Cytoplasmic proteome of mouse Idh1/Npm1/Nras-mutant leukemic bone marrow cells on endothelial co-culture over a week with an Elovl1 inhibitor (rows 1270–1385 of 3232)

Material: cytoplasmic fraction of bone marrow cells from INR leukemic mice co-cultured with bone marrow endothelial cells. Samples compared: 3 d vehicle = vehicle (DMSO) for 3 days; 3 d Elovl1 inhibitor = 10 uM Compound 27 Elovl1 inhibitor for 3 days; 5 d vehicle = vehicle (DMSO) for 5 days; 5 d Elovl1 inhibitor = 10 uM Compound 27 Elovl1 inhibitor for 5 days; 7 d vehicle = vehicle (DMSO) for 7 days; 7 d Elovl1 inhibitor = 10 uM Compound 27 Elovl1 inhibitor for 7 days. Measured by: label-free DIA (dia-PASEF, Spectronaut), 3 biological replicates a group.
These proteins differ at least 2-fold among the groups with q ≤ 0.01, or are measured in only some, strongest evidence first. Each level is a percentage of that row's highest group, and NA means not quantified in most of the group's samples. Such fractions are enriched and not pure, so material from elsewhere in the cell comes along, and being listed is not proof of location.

Double-strand-break repair protein rad21 homolog (Rad21): 3 d vehicle = 100, 3 d Elovl1 inhibitor = 96, 5 d vehicle = 59, 5 d Elovl1 inhibitor = 45, 7 d vehicle = 37, 7 d Elovl1 inhibitor = 34; Arf-GAP with Rho-GAP domain, ANK repeat and PH domain-containing protein 1 (Arap1): 3 d vehicle = 47, 3 d Elovl1 inhibitor = 45, 5 d vehicle = 58, 5 d Elovl1 inhibitor = 77, 7 d vehicle = 88, 7 d Elovl1 inhibitor = 100; Calpain small subunit 1 (Capns1): 3 d vehicle = 48, 3 d Elovl1 inhibitor = 44, 5 d vehicle = 68, 5 d Elovl1 inhibitor = 81, 7 d vehicle = 94, 7 d Elovl1 inhibitor = 100; Ribosomal L1 domain-containing protein 1 (Rsl1d1): 3 d vehicle = 100, 3 d Elovl1 inhibitor = 97, 5 d vehicle = 73, 5 d Elovl1 inhibitor = 43, 7 d vehicle = 55, 7 d Elovl1 inhibitor = 33; Plexin-D1 (Plxnd1): 3 d vehicle = 34, 3 d Elovl1 inhibitor = 57, 5 d vehicle = 29, 5 d Elovl1 inhibitor = 84, 7 d vehicle = 44, 7 d Elovl1 inhibitor = 100; DCC-interacting protein 13-beta (Appl2): 3 d vehicle = 37, 3 d Elovl1 inhibitor = 39, 5 d vehicle = 63, 5 d Elovl1 inhibitor = 74, 7 d vehicle = 84, 7 d Elovl1 inhibitor = 100; Histone-binding protein RBBP4 (Rbbp4): 3 d vehicle = 86, 3 d Elovl1 inhibitor = 100, 5 d vehicle = 57, 5 d Elovl1 inhibitor = 58, 7 d vehicle = 42, 7 d Elovl1 inhibitor = 35; Sodium/hydrogen exchanger 1 (Slc9a1): 3 d vehicle = 26, 3 d Elovl1 inhibitor = 24, 5 d vehicle = 38, 5 d Elovl1 inhibitor = 41, 7 d vehicle = 59, 7 d Elovl1 inhibitor = 100; Cyclin-dependent kinase 4 inhibitor C (Cdkn2c): 3 d vehicle = 43, 3 d Elovl1 inhibitor = 39, 5 d vehicle = 76, 5 d Elovl1 inhibitor = 73, 7 d vehicle = 100, 7 d Elovl1 inhibitor = 91; Splicing factor 3B subunit 2 (Sf3b2): 3 d vehicle = 100, 3 d Elovl1 inhibitor = 75, 5 d vehicle = 85, 5 d Elovl1 inhibitor = 53, 7 d vehicle = 57, 7 d Elovl1 inhibitor = 35; E3 ubiquitin-protein ligase MSL2 (Msl2): 3 d vehicle = 100, 3 d Elovl1 inhibitor = 86, 5 d vehicle = 62, 5 d Elovl1 inhibitor = 38, 7 d vehicle = 27, 7 d Elovl1 inhibitor = 24; E3 ubiquitin-protein ligase TRIM21 (Trim21): 3 d vehicle = 42, 3 d Elovl1 inhibitor = 41, 5 d vehicle = 47, 5 d Elovl1 inhibitor = 73, 7 d vehicle = 76, 7 d Elovl1 inhibitor = 100; Leucine-rich melanocyte differentiation-associated protein (Lrmda): 3 d vehicle = 48, 3 d Elovl1 inhibitor = 37, 5 d vehicle = 72, 5 d Elovl1 inhibitor = 59, 7 d vehicle = 100, 7 d Elovl1 inhibitor = 89; EMILIN-2 (Emilin2): 3 d vehicle = 28, 3 d Elovl1 inhibitor = 39, 5 d vehicle = 72, 5 d Elovl1 inhibitor = 64, 7 d vehicle = 100, 7 d Elovl1 inhibitor = 82; FGGY carbohydrate kinase domain-containing protein (Fggy): 3 d vehicle = 46, 3 d Elovl1 inhibitor = 39, 5 d vehicle = 71, 5 d Elovl1 inhibitor = 72, 7 d vehicle = 95, 7 d Elovl1 inhibitor = 100.
Solute carrier family 2, facilitated glucose transporter member 6 (Slc2a6): 3 d vehicle = 28, 3 d Elovl1 inhibitor = 40, 5 d vehicle = 48, 5 d Elovl1 inhibitor = 59, 7 d vehicle = 100, 7 d Elovl1 inhibitor = 77; Small nuclear ribonucleoprotein F (Snrpf): 3 d vehicle = 82, 3 d Elovl1 inhibitor = 100, 5 d vehicle = 91, 5 d Elovl1 inhibitor = 62, 7 d vehicle = 52, 7 d Elovl1 inhibitor = 31; Trafficking protein particle complex subunit 10 (Trappc10): 3 d vehicle = 44, 3 d Elovl1 inhibitor = 41, 5 d vehicle = 70, 5 d Elovl1 inhibitor = 58, 7 d vehicle = 100, 7 d Elovl1 inhibitor = 74; E3 ubiquitin-protein ligase Hakai (Cbll1): 3 d vehicle = 100, 3 d Elovl1 inhibitor = 98, 5 d vehicle = 56, 5 d Elovl1 inhibitor = 50, 7 d vehicle = 36, 7 d Elovl1 inhibitor = 34; Lymphocyte antigen 6C2 (Ly6c2): 3 d vehicle = 33, 3 d Elovl1 inhibitor = 34, 5 d vehicle = 58, 5 d Elovl1 inhibitor = 55, 7 d vehicle = 100, 7 d Elovl1 inhibitor = 45; Beta-1,4-galactosyltransferase 1 (B4galt1): 3 d vehicle = 32, 3 d Elovl1 inhibitor = 37, 5 d vehicle = 52, 5 d Elovl1 inhibitor = 63, 7 d vehicle = 75, 7 d Elovl1 inhibitor = 100; Regulator of G-protein signaling 3 (Rgs3): 3 d vehicle = 42, 3 d Elovl1 inhibitor = 53, 5 d vehicle = 50, 5 d Elovl1 inhibitor = 100, 7 d vehicle = 81, 7 d Elovl1 inhibitor = 97; A-kinase anchor protein 12 (Akap12): 3 d vehicle = 100, 3 d Elovl1 inhibitor = 82, 5 d vehicle = 47, 5 d Elovl1 inhibitor = 70, 7 d vehicle = 30, 7 d Elovl1 inhibitor = 54; E3 ubiquitin-protein ligase RNF168 (Rnf168): 3 d vehicle = 100, 3 d Elovl1 inhibitor = 86, 5 d vehicle = 36, 5 d Elovl1 inhibitor = 30, 7 d vehicle = 44, 7 d Elovl1 inhibitor = NA; Survival of motor neuron-related-splicing factor 30 (Smndc1): 3 d vehicle = 100, 3 d Elovl1 inhibitor = 97, 5 d vehicle = 63, 5 d Elovl1 inhibitor = 40, 7 d vehicle = 51, 7 d Elovl1 inhibitor = 26; Dedicator of cytokinesis protein 5 (Dock5): 3 d vehicle = 51, 3 d Elovl1 inhibitor = 44, 5 d vehicle = 68, 5 d Elovl1 inhibitor = 65, 7 d vehicle = 100, 7 d Elovl1 inhibitor = 77; Breast cancer metastasis-suppressor 1 homolog (Brms1): 3 d vehicle = 100, 3 d Elovl1 inhibitor = 72, 5 d vehicle = 70, 5 d Elovl1 inhibitor = 43, 7 d vehicle = 41, 7 d Elovl1 inhibitor = 31; Protein MMS22-like (Mms22l): 3 d vehicle = 100, 3 d Elovl1 inhibitor = 73, 5 d vehicle = 63, 5 d Elovl1 inhibitor = 42, 7 d vehicle = 40, 7 d Elovl1 inhibitor = 28; Rab-interacting lysosomal protein (Rilp): 3 d vehicle = 19, 3 d Elovl1 inhibitor = 42, 5 d vehicle = 46, 5 d Elovl1 inhibitor = 71, 7 d vehicle = 84, 7 d Elovl1 inhibitor = 100; F-box only protein 7 (Fbxo7): 3 d vehicle = 73, 3 d Elovl1 inhibitor = 48, 5 d vehicle = 100, 5 d Elovl1 inhibitor = 40, 7 d vehicle = 72, 7 d Elovl1 inhibitor = 42.
Aspartyl/asparaginyl beta-hydroxylase (Asph): 3 d vehicle = 24, 3 d Elovl1 inhibitor = 49, 5 d vehicle = 17, 5 d Elovl1 inhibitor = 47, 7 d vehicle = 22, 7 d Elovl1 inhibitor = 100; Protein S100-A1 (S100a1): 3 d vehicle = 43, 3 d Elovl1 inhibitor = 32, 5 d vehicle = 60, 5 d Elovl1 inhibitor = 50, 7 d vehicle = 100, 7 d Elovl1 inhibitor = 78; GTP cyclohydrolase 1 (Gch1): 3 d vehicle = 38, 3 d Elovl1 inhibitor = 51, 5 d vehicle = 35, 5 d Elovl1 inhibitor = 100, 7 d vehicle = 69, 7 d Elovl1 inhibitor = 99; NOP protein chaperone 1 (Nopchap1): 3 d vehicle = 100, 3 d Elovl1 inhibitor = 92, 5 d vehicle = 57, 5 d Elovl1 inhibitor = 56, 7 d vehicle = 54, 7 d Elovl1 inhibitor = 35; Cleavage and polyadenylation specificity factor subunit 6 (Cpsf6): 3 d vehicle = 100, 3 d Elovl1 inhibitor = 83, 5 d vehicle = 81, 5 d Elovl1 inhibitor = 62, 7 d vehicle = 57, 7 d Elovl1 inhibitor = 38; Adaptin ear-binding coat-associated protein 1 (Necap1): 3 d vehicle = 46, 3 d Elovl1 inhibitor = 48, 5 d vehicle = 63, 5 d Elovl1 inhibitor = 79, 7 d vehicle = 90, 7 d Elovl1 inhibitor = 100; Centrosomal protein of 97 kDa (Cep97): 3 d vehicle = 98, 3 d Elovl1 inhibitor = 72, 5 d vehicle = 100, 5 d Elovl1 inhibitor = 58, 7 d vehicle = 80, 7 d Elovl1 inhibitor = 45; U5 small nuclear ribonucleoprotein TSSC4 (Tssc4): 3 d vehicle = 100, 3 d Elovl1 inhibitor = 84, 5 d vehicle = 89, 5 d Elovl1 inhibitor = 59, 7 d vehicle = 66, 7 d Elovl1 inhibitor = 37; Phosphatidylinositol-3,5-bisphosphate 3-phosphatase MTMR3 (Mtmr3): 3 d vehicle = 100, 3 d Elovl1 inhibitor = 84, 5 d vehicle = 43, 5 d Elovl1 inhibitor = 45, 7 d vehicle = 48, 7 d Elovl1 inhibitor = 43; Puromycin-sensitive aminopeptidase (Npepps): 3 d vehicle = 47, 3 d Elovl1 inhibitor = 45, 5 d vehicle = 65, 5 d Elovl1 inhibitor = 77, 7 d vehicle = 87, 7 d Elovl1 inhibitor = 100; WD repeat-containing protein 75 (Wdr75): 3 d vehicle = 87, 3 d Elovl1 inhibitor = 100, 5 d vehicle = 58, 5 d Elovl1 inhibitor = 49, 7 d vehicle = 38, 7 d Elovl1 inhibitor = 34; Cyclin-dependent kinase inhibitor 1 (Cdkn1a): 3 d vehicle = 100, 3 d Elovl1 inhibitor = 94, 5 d vehicle = 59, 5 d Elovl1 inhibitor = 59, 7 d vehicle = 47, 7 d Elovl1 inhibitor = 39; Huntingtin-interacting protein 1-related protein (Hip1r): 3 d vehicle = 86, 3 d Elovl1 inhibitor = 63, 5 d vehicle = 100, 5 d Elovl1 inhibitor = 59, 7 d vehicle = 79, 7 d Elovl1 inhibitor = 39; Polyhomeotic-like protein 3 (Phc3): 3 d vehicle = 100, 3 d Elovl1 inhibitor = 70, 5 d vehicle = 84, 5 d Elovl1 inhibitor = 53, 7 d vehicle = 54, 7 d Elovl1 inhibitor = 27; Methylcytosine dioxygenase TET3 (Tet3): 3 d vehicle = 100, 3 d Elovl1 inhibitor = 88, 5 d vehicle = 54, 5 d Elovl1 inhibitor = 47, 7 d vehicle = 51, 7 d Elovl1 inhibitor = 27.
PH domain leucine-rich repeat-containing protein phosphatase 1 (Phlpp1): 3 d vehicle = 41, 3 d Elovl1 inhibitor = 51, 5 d vehicle = 34, 5 d Elovl1 inhibitor = 89, 7 d vehicle = 34, 7 d Elovl1 inhibitor = 100; TBC1 domain family member 8 (Tbc1d8): 3 d vehicle = 46, 3 d Elovl1 inhibitor = 38, 5 d vehicle = 71, 5 d Elovl1 inhibitor = 61, 7 d vehicle = 100, 7 d Elovl1 inhibitor = 90; Pyridoxal kinase (Pdxk): 3 d vehicle = 40, 3 d Elovl1 inhibitor = 47, 5 d vehicle = 45, 5 d Elovl1 inhibitor = 69, 7 d vehicle = 65, 7 d Elovl1 inhibitor = 100; Ribosomal RNA-processing protein 7 homolog A (Rrp7a): 3 d vehicle = 91, 3 d Elovl1 inhibitor = 100, 5 d vehicle = 59, 5 d Elovl1 inhibitor = 46, 7 d vehicle = 42, 7 d Elovl1 inhibitor = 32; Gem-associated protein 7 (Gemin7): 3 d vehicle = 100, 3 d Elovl1 inhibitor = 69, 5 d vehicle = 87, 5 d Elovl1 inhibitor = 52, 7 d vehicle = 59, 7 d Elovl1 inhibitor = 33; Semaphorin-4D (Sema4d): 3 d vehicle = 33, 3 d Elovl1 inhibitor = 51, 5 d vehicle = 42, 5 d Elovl1 inhibitor = 100, 7 d vehicle = 67, 7 d Elovl1 inhibitor = 90; Myotrophin (Mtpn): 3 d vehicle = 52, 3 d Elovl1 inhibitor = 44, 5 d vehicle = 75, 5 d Elovl1 inhibitor = 73, 7 d vehicle = 99, 7 d Elovl1 inhibitor = 100; Zinc finger protein 428 (Znf428): 3 d vehicle = 95, 3 d Elovl1 inhibitor = 100, 5 d vehicle = 52, 5 d Elovl1 inhibitor = 70, 7 d vehicle = 28, 7 d Elovl1 inhibitor = 51; DnaJ homolog subfamily C member 17 (Dnajc17): 3 d vehicle = 100, 3 d Elovl1 inhibitor = 73, 5 d vehicle = 66, 5 d Elovl1 inhibitor = 41, 7 d vehicle = 50, 7 d Elovl1 inhibitor = 34; Chromobox protein homolog 2 (Cbx2): 3 d vehicle = 100, 3 d Elovl1 inhibitor = 83, 5 d vehicle = 52, 5 d Elovl1 inhibitor = 21, 7 d vehicle = NA, 7 d Elovl1 inhibitor = NA; Cyclin-dependent kinase 8 (Cdk8): 3 d vehicle = 100, 3 d Elovl1 inhibitor = 78, 5 d vehicle = 85, 5 d Elovl1 inhibitor = 46, 7 d vehicle = 63, 7 d Elovl1 inhibitor = 39; STING ER exit protein (Steep1): 3 d vehicle = 100, 3 d Elovl1 inhibitor = 84, 5 d vehicle = 86, 5 d Elovl1 inhibitor = 60, 7 d vehicle = 70, 7 d Elovl1 inhibitor = 40; 55 kDa erythrocyte membrane protein (Mpp1): 3 d vehicle = 41, 3 d Elovl1 inhibitor = 48, 5 d vehicle = 50, 5 d Elovl1 inhibitor = 74, 7 d vehicle = 65, 7 d Elovl1 inhibitor = 100; Ubiquitin-conjugating enzyme E2 E2 (Ube2e2): 3 d vehicle = 100, 3 d Elovl1 inhibitor = 84, 5 d vehicle = 59, 5 d Elovl1 inhibitor = 53, 7 d vehicle = 44, 7 d Elovl1 inhibitor = 34; ATP-dependent RNA helicase DDX42 (Ddx42): 3 d vehicle = 100, 3 d Elovl1 inhibitor = 94, 5 d vehicle = 75, 5 d Elovl1 inhibitor = 62, 7 d vehicle = 53, 7 d Elovl1 inhibitor = 38.
Annexin A2 (Anxa2): 3 d vehicle = 45, 3 d Elovl1 inhibitor = 51, 5 d vehicle = 72, 5 d Elovl1 inhibitor = 88, 7 d vehicle = 100, 7 d Elovl1 inhibitor = 95; GRIP1-associated protein 1 (Gripap1): 3 d vehicle = 49, 3 d Elovl1 inhibitor = 45, 5 d vehicle = 62, 5 d Elovl1 inhibitor = 76, 7 d vehicle = 87, 7 d Elovl1 inhibitor = 100; Bifunctional 3'-5' exonuclease/ATP-dependent helicase WRN (Wrn): 3 d vehicle = 100, 3 d Elovl1 inhibitor = 68, 5 d vehicle = 84, 5 d Elovl1 inhibitor = 55, 7 d vehicle = 77, 7 d Elovl1 inhibitor = 35; Replication protein A 32 kDa subunit (Rpa2): 3 d vehicle = 100, 3 d Elovl1 inhibitor = 73, 5 d vehicle = 81, 5 d Elovl1 inhibitor = 47, 7 d vehicle = 59, 7 d Elovl1 inhibitor = 43; 28S rRNA (uridine-N(3))-methyltransferase (Spout1): 3 d vehicle = 95, 3 d Elovl1 inhibitor = 100, 5 d vehicle = 94, 5 d Elovl1 inhibitor = 48, 7 d vehicle = 70, 7 d Elovl1 inhibitor = 33; Biorientation of chromosomes in cell division protein 1 (Bod1): 3 d vehicle = 100, 3 d Elovl1 inhibitor = 67, 5 d vehicle = 64, 5 d Elovl1 inhibitor = 39, 7 d vehicle = 51, 7 d Elovl1 inhibitor = 25; H-2 class II histocompatibility antigen, A-B alpha chain (H2-Aa): 3 d vehicle = 48, 3 d Elovl1 inhibitor = 52, 5 d vehicle = 33, 5 d Elovl1 inhibitor = 74, 7 d vehicle = 26, 7 d Elovl1 inhibitor = 100; Arf-GAP domain and FG repeat-containing protein 1 (Agfg1): 3 d vehicle = 47, 3 d Elovl1 inhibitor = 41, 5 d vehicle = 70, 5 d Elovl1 inhibitor = 64, 7 d vehicle = 100, 7 d Elovl1 inhibitor = 75; High affinity immunoglobulin gamma Fc receptor I (Fcgr1): 3 d vehicle = 20, 3 d Elovl1 inhibitor = 26, 5 d vehicle = 22, 5 d Elovl1 inhibitor = 63, 7 d vehicle = 35, 7 d Elovl1 inhibitor = 100; Putative RNA-binding protein 15B (Rbm15b): 3 d vehicle = 98, 3 d Elovl1 inhibitor = 100, 5 d vehicle = 46, 5 d Elovl1 inhibitor = 63, 7 d vehicle = 33, 7 d Elovl1 inhibitor = 32; N-alpha-acetyltransferase 80 (Naa80): 3 d vehicle = 43, 3 d Elovl1 inhibitor = 34, 5 d vehicle = 55, 5 d Elovl1 inhibitor = 69, 7 d vehicle = 61, 7 d Elovl1 inhibitor = 100; WD repeat and FYVE domain-containing protein 3 (Wdfy3): 3 d vehicle = 38, 3 d Elovl1 inhibitor = 38, 5 d vehicle = 48, 5 d Elovl1 inhibitor = 76, 7 d vehicle = 73, 7 d Elovl1 inhibitor = 100; Arylsulfatase B (Arsb): 3 d vehicle = 38, 3 d Elovl1 inhibitor = 62, 5 d vehicle = 60, 5 d Elovl1 inhibitor = 100, 7 d vehicle = 69, 7 d Elovl1 inhibitor = 84; AP-5 complex subunit zeta-1 (Ap5z1): 3 d vehicle = 48, 3 d Elovl1 inhibitor = 39, 5 d vehicle = 53, 5 d Elovl1 inhibitor = 78, 7 d vehicle = 73, 7 d Elovl1 inhibitor = 100; CDKN2AIP N-terminal-like protein (Cdkn2aipnl): 3 d vehicle = 100, 3 d Elovl1 inhibitor = 97, 5 d vehicle = 49, 5 d Elovl1 inhibitor = 44, 7 d vehicle = 40, 7 d Elovl1 inhibitor = 30.
Glyoxylate reductase/hydroxypyruvate reductase (Grhpr): 3 d vehicle = 52, 3 d Elovl1 inhibitor = 46, 5 d vehicle = 81, 5 d Elovl1 inhibitor = 68, 7 d vehicle = 100, 7 d Elovl1 inhibitor = 79; Pre-mRNA-processing factor 6 (Prpf6): 3 d vehicle = 100, 3 d Elovl1 inhibitor = 84, 5 d vehicle = 75, 5 d Elovl1 inhibitor = 48, 7 d vehicle = 62, 7 d Elovl1 inhibitor = 41; Serine hydroxymethyltransferase, cytosolic (Shmt1): 3 d vehicle = 100, 3 d Elovl1 inhibitor = 91, 5 d vehicle = 90, 5 d Elovl1 inhibitor = 63, 7 d vehicle = 70, 7 d Elovl1 inhibitor = 42; Lysine-specific histone demethylase 1A (Kdm1a): 3 d vehicle = 100, 3 d Elovl1 inhibitor = 86, 5 d vehicle = 85, 5 d Elovl1 inhibitor = 49, 7 d vehicle = 63, 7 d Elovl1 inhibitor = 37; Non-histone chromosomal protein HMG-17 (Hmgn2): 3 d vehicle = 87, 3 d Elovl1 inhibitor = 100, 5 d vehicle = 68, 5 d Elovl1 inhibitor = 53, 7 d vehicle = 44, 7 d Elovl1 inhibitor = 35; Zinc phosphodiesterase ELAC protein 1 (Elac1): 3 d vehicle = 46, 3 d Elovl1 inhibitor = 41, 5 d vehicle = 74, 5 d Elovl1 inhibitor = 68, 7 d vehicle = 100, 7 d Elovl1 inhibitor = 100; Cap-specific mRNA (nucleoside-2'-O-)-methyltransferase 2 (Cmtr2): 3 d vehicle = 100, 3 d Elovl1 inhibitor = 96, 5 d vehicle = 83, 5 d Elovl1 inhibitor = 61, 7 d vehicle = 58, 7 d Elovl1 inhibitor = 39; Neural cell adhesion molecule L1 (L1cam): 3 d vehicle = 24, 3 d Elovl1 inhibitor = 68, 5 d vehicle = 39, 5 d Elovl1 inhibitor = 100, 7 d vehicle = 50, 7 d Elovl1 inhibitor = 77; Rho GTPase-activating protein 11A (Arhgap11a): 3 d vehicle = 100, 3 d Elovl1 inhibitor = 99, 5 d vehicle = 54, 5 d Elovl1 inhibitor = 43, 7 d vehicle = 29, 7 d Elovl1 inhibitor = 36; TATA box-binding protein-associated factor RNA polymerase I subunit B (Taf1b): 3 d vehicle = 100, 3 d Elovl1 inhibitor = 92, 5 d vehicle = 75, 5 d Elovl1 inhibitor = 54, 7 d vehicle = 44, 7 d Elovl1 inhibitor = 24; Myosin light polypeptide 6 (Myl6): 3 d vehicle = 53, 3 d Elovl1 inhibitor = 47, 5 d vehicle = 69, 5 d Elovl1 inhibitor = 84, 7 d vehicle = 95, 7 d Elovl1 inhibitor = 100; Heterogeneous nuclear ribonucleoprotein D-like (Hnrnpdl): 3 d vehicle = 100, 3 d Elovl1 inhibitor = 85, 5 d vehicle = 56, 5 d Elovl1 inhibitor = 48, 7 d vehicle = 43, 7 d Elovl1 inhibitor = 38; X-ray repair cross-complementing protein 6 (Xrcc6): 3 d vehicle = 83, 3 d Elovl1 inhibitor = 100, 5 d vehicle = 35, 5 d Elovl1 inhibitor = 64, 7 d vehicle = 33, 7 d Elovl1 inhibitor = 35; GATA zinc finger domain-containing protein 1 (Gatad1): 3 d vehicle = 100, 3 d Elovl1 inhibitor = 68, 5 d vehicle = 62, 5 d Elovl1 inhibitor = 45, 7 d vehicle = 49, 7 d Elovl1 inhibitor = 26; Splicing factor 3A subunit 3 (Sf3a3): 3 d vehicle = 100, 3 d Elovl1 inhibitor = 73, 5 d vehicle = 76, 5 d Elovl1 inhibitor = 50, 7 d vehicle = 56, 7 d Elovl1 inhibitor = 38.
Thioredoxin domain-containing protein 17 (Txndc17): 3 d vehicle = 29, 3 d Elovl1 inhibitor = 26, 5 d vehicle = 40, 5 d Elovl1 inhibitor = 43, 7 d vehicle = 55, 7 d Elovl1 inhibitor = 100; Guanine nucleotide-binding protein G(I)/G(S)/G(O) subunit gamma-11 (Gng11): 3 d vehicle = 32, 3 d Elovl1 inhibitor = 48, 5 d vehicle = 50, 5 d Elovl1 inhibitor = 90, 7 d vehicle = 45, 7 d Elovl1 inhibitor = 100; Lysine-specific demethylase 4B (Kdm4b): 3 d vehicle = 100, 3 d Elovl1 inhibitor = 88, 5 d vehicle = 62, 5 d Elovl1 inhibitor = 57, 7 d vehicle = 44, 7 d Elovl1 inhibitor = 37; Myosin light chain 6B (Myl6b): 3 d vehicle = 90, 3 d Elovl1 inhibitor = 67, 5 d vehicle = 100, 5 d Elovl1 inhibitor = 62, 7 d vehicle = 88, 7 d Elovl1 inhibitor = 44; Cyclin-dependent kinase 2 (Cdk2): 3 d vehicle = 100, 3 d Elovl1 inhibitor = 93, 5 d vehicle = 84, 5 d Elovl1 inhibitor = 74, 7 d vehicle = 65, 7 d Elovl1 inhibitor = 43; Mitochondrial import inner membrane translocase subunit Tim8 A (Timm8a1): 3 d vehicle = 77, 3 d Elovl1 inhibitor = 100, 5 d vehicle = 53, 5 d Elovl1 inhibitor = 58, 7 d vehicle = 48, 7 d Elovl1 inhibitor = 28; FK506-binding protein 15 (Fkbp15): 3 d vehicle = 45, 3 d Elovl1 inhibitor = 45, 5 d vehicle = 43, 5 d Elovl1 inhibitor = 72, 7 d vehicle = 95, 7 d Elovl1 inhibitor = 100; Kelch domain-containing protein 2 (Klhdc2): 3 d vehicle = 93, 3 d Elovl1 inhibitor = 100, 5 d vehicle = 59, 5 d Elovl1 inhibitor = 58, 7 d vehicle = 42, 7 d Elovl1 inhibitor = 36; Calpastatin (Cast): 3 d vehicle = 45, 3 d Elovl1 inhibitor = 40, 5 d vehicle = 65, 5 d Elovl1 inhibitor = 79, 7 d vehicle = 99, 7 d Elovl1 inhibitor = 100; PH-interacting protein (Phip): 3 d vehicle = 97, 3 d Elovl1 inhibitor = 100, 5 d vehicle = 44, 5 d Elovl1 inhibitor = 45, 7 d vehicle = 27, 7 d Elovl1 inhibitor = 44; Progranulin (Grn): 3 d vehicle = 33, 3 d Elovl1 inhibitor = 56, 5 d vehicle = 38, 5 d Elovl1 inhibitor = 100, 7 d vehicle = 49, 7 d Elovl1 inhibitor = 90; E3 ubiquitin-protein ligase Jade-2 (Jade2): 3 d vehicle = 100, 3 d Elovl1 inhibitor = 89, 5 d vehicle = 52, 5 d Elovl1 inhibitor = 69, 7 d vehicle = 32, 7 d Elovl1 inhibitor = 42; E3 ubiquitin-protein ligase BRE1A (Rnf20): 3 d vehicle = 100, 3 d Elovl1 inhibitor = 88, 5 d vehicle = 62, 5 d Elovl1 inhibitor = 51, 7 d vehicle = 56, 7 d Elovl1 inhibitor = 36; Toll-like receptor 7 (Tlr7): 3 d vehicle = 21, 3 d Elovl1 inhibitor = 30, 5 d vehicle = 30, 5 d Elovl1 inhibitor = 40, 7 d vehicle = 50, 7 d Elovl1 inhibitor = 100; Caveolae-associated protein 2 (Cavin2): 3 d vehicle = 69, 3 d Elovl1 inhibitor = 100, 5 d vehicle = 47, 5 d Elovl1 inhibitor = 80, 7 d vehicle = 31, 7 d Elovl1 inhibitor = 44.
Sodium/potassium-transporting ATPase subunit alpha-3 (Atp1a3): 3 d vehicle = 34, 3 d Elovl1 inhibitor = 42, 5 d vehicle = 40, 5 d Elovl1 inhibitor = 62, 7 d vehicle = 61, 7 d Elovl1 inhibitor = 100; Acidic leucine-rich nuclear phosphoprotein 32 family member E (Anp32e): 3 d vehicle = 100, 3 d Elovl1 inhibitor = 72, 5 d vehicle = 86, 5 d Elovl1 inhibitor = 54, 7 d vehicle = 66, 7 d Elovl1 inhibitor = 42; PDZ and LIM domain protein 7 (Pdlim7): 3 d vehicle = 38, 3 d Elovl1 inhibitor = 63, 5 d vehicle = 44, 5 d Elovl1 inhibitor = 100, 7 d vehicle = 48, 7 d Elovl1 inhibitor = 80; Histone H2A type 2-C (H2ac20/Hist2h2aa1): 3 d vehicle = 21, 3 d Elovl1 inhibitor = 16, 5 d vehicle = 61, 5 d Elovl1 inhibitor = 62, 7 d vehicle = 42, 7 d Elovl1 inhibitor = 100; Upstream stimulatory factor 1 (Usf1): 3 d vehicle = 100, 3 d Elovl1 inhibitor = 91, 5 d vehicle = 38, 5 d Elovl1 inhibitor = 58, 7 d vehicle = 24, 7 d Elovl1 inhibitor = 37; Tyrosine-protein phosphatase non-receptor type 1 (Ptpn1): 3 d vehicle = 29, 3 d Elovl1 inhibitor = 49, 5 d vehicle = 36, 5 d Elovl1 inhibitor = 54, 7 d vehicle = 57, 7 d Elovl1 inhibitor = 100; Kynurenine--oxoglutarate transaminase 1 (Kyat1): 3 d vehicle = 53, 3 d Elovl1 inhibitor = 43, 5 d vehicle = 86, 5 d Elovl1 inhibitor = 48, 7 d vehicle = 100, 7 d Elovl1 inhibitor = 56; Caspase-1 (Casp1): 3 d vehicle = 50, 3 d Elovl1 inhibitor = 49, 5 d vehicle = 72, 5 d Elovl1 inhibitor = 87, 7 d vehicle = 100, 7 d Elovl1 inhibitor = 100; N(4)-(beta-N-acetylglucosaminyl)-L-asparaginase (Aga): 3 d vehicle = 32, 3 d Elovl1 inhibitor = 41, 5 d vehicle = 47, 5 d Elovl1 inhibitor = 57, 7 d vehicle = 66, 7 d Elovl1 inhibitor = 100; Serine/threonine-protein phosphatase 2A 65 kDa regulatory subunit A beta isoform (Ppp2r1b): 3 d vehicle = 100, 3 d Elovl1 inhibitor = 93, 5 d vehicle = 89, 5 d Elovl1 inhibitor = 72, 7 d vehicle = 69, 7 d Elovl1 inhibitor = 42; Nucleolar protein 11 (Nol11): 3 d vehicle = 81, 3 d Elovl1 inhibitor = 100, 5 d vehicle = 58, 5 d Elovl1 inhibitor = 50, 7 d vehicle = 35, 7 d Elovl1 inhibitor = 40.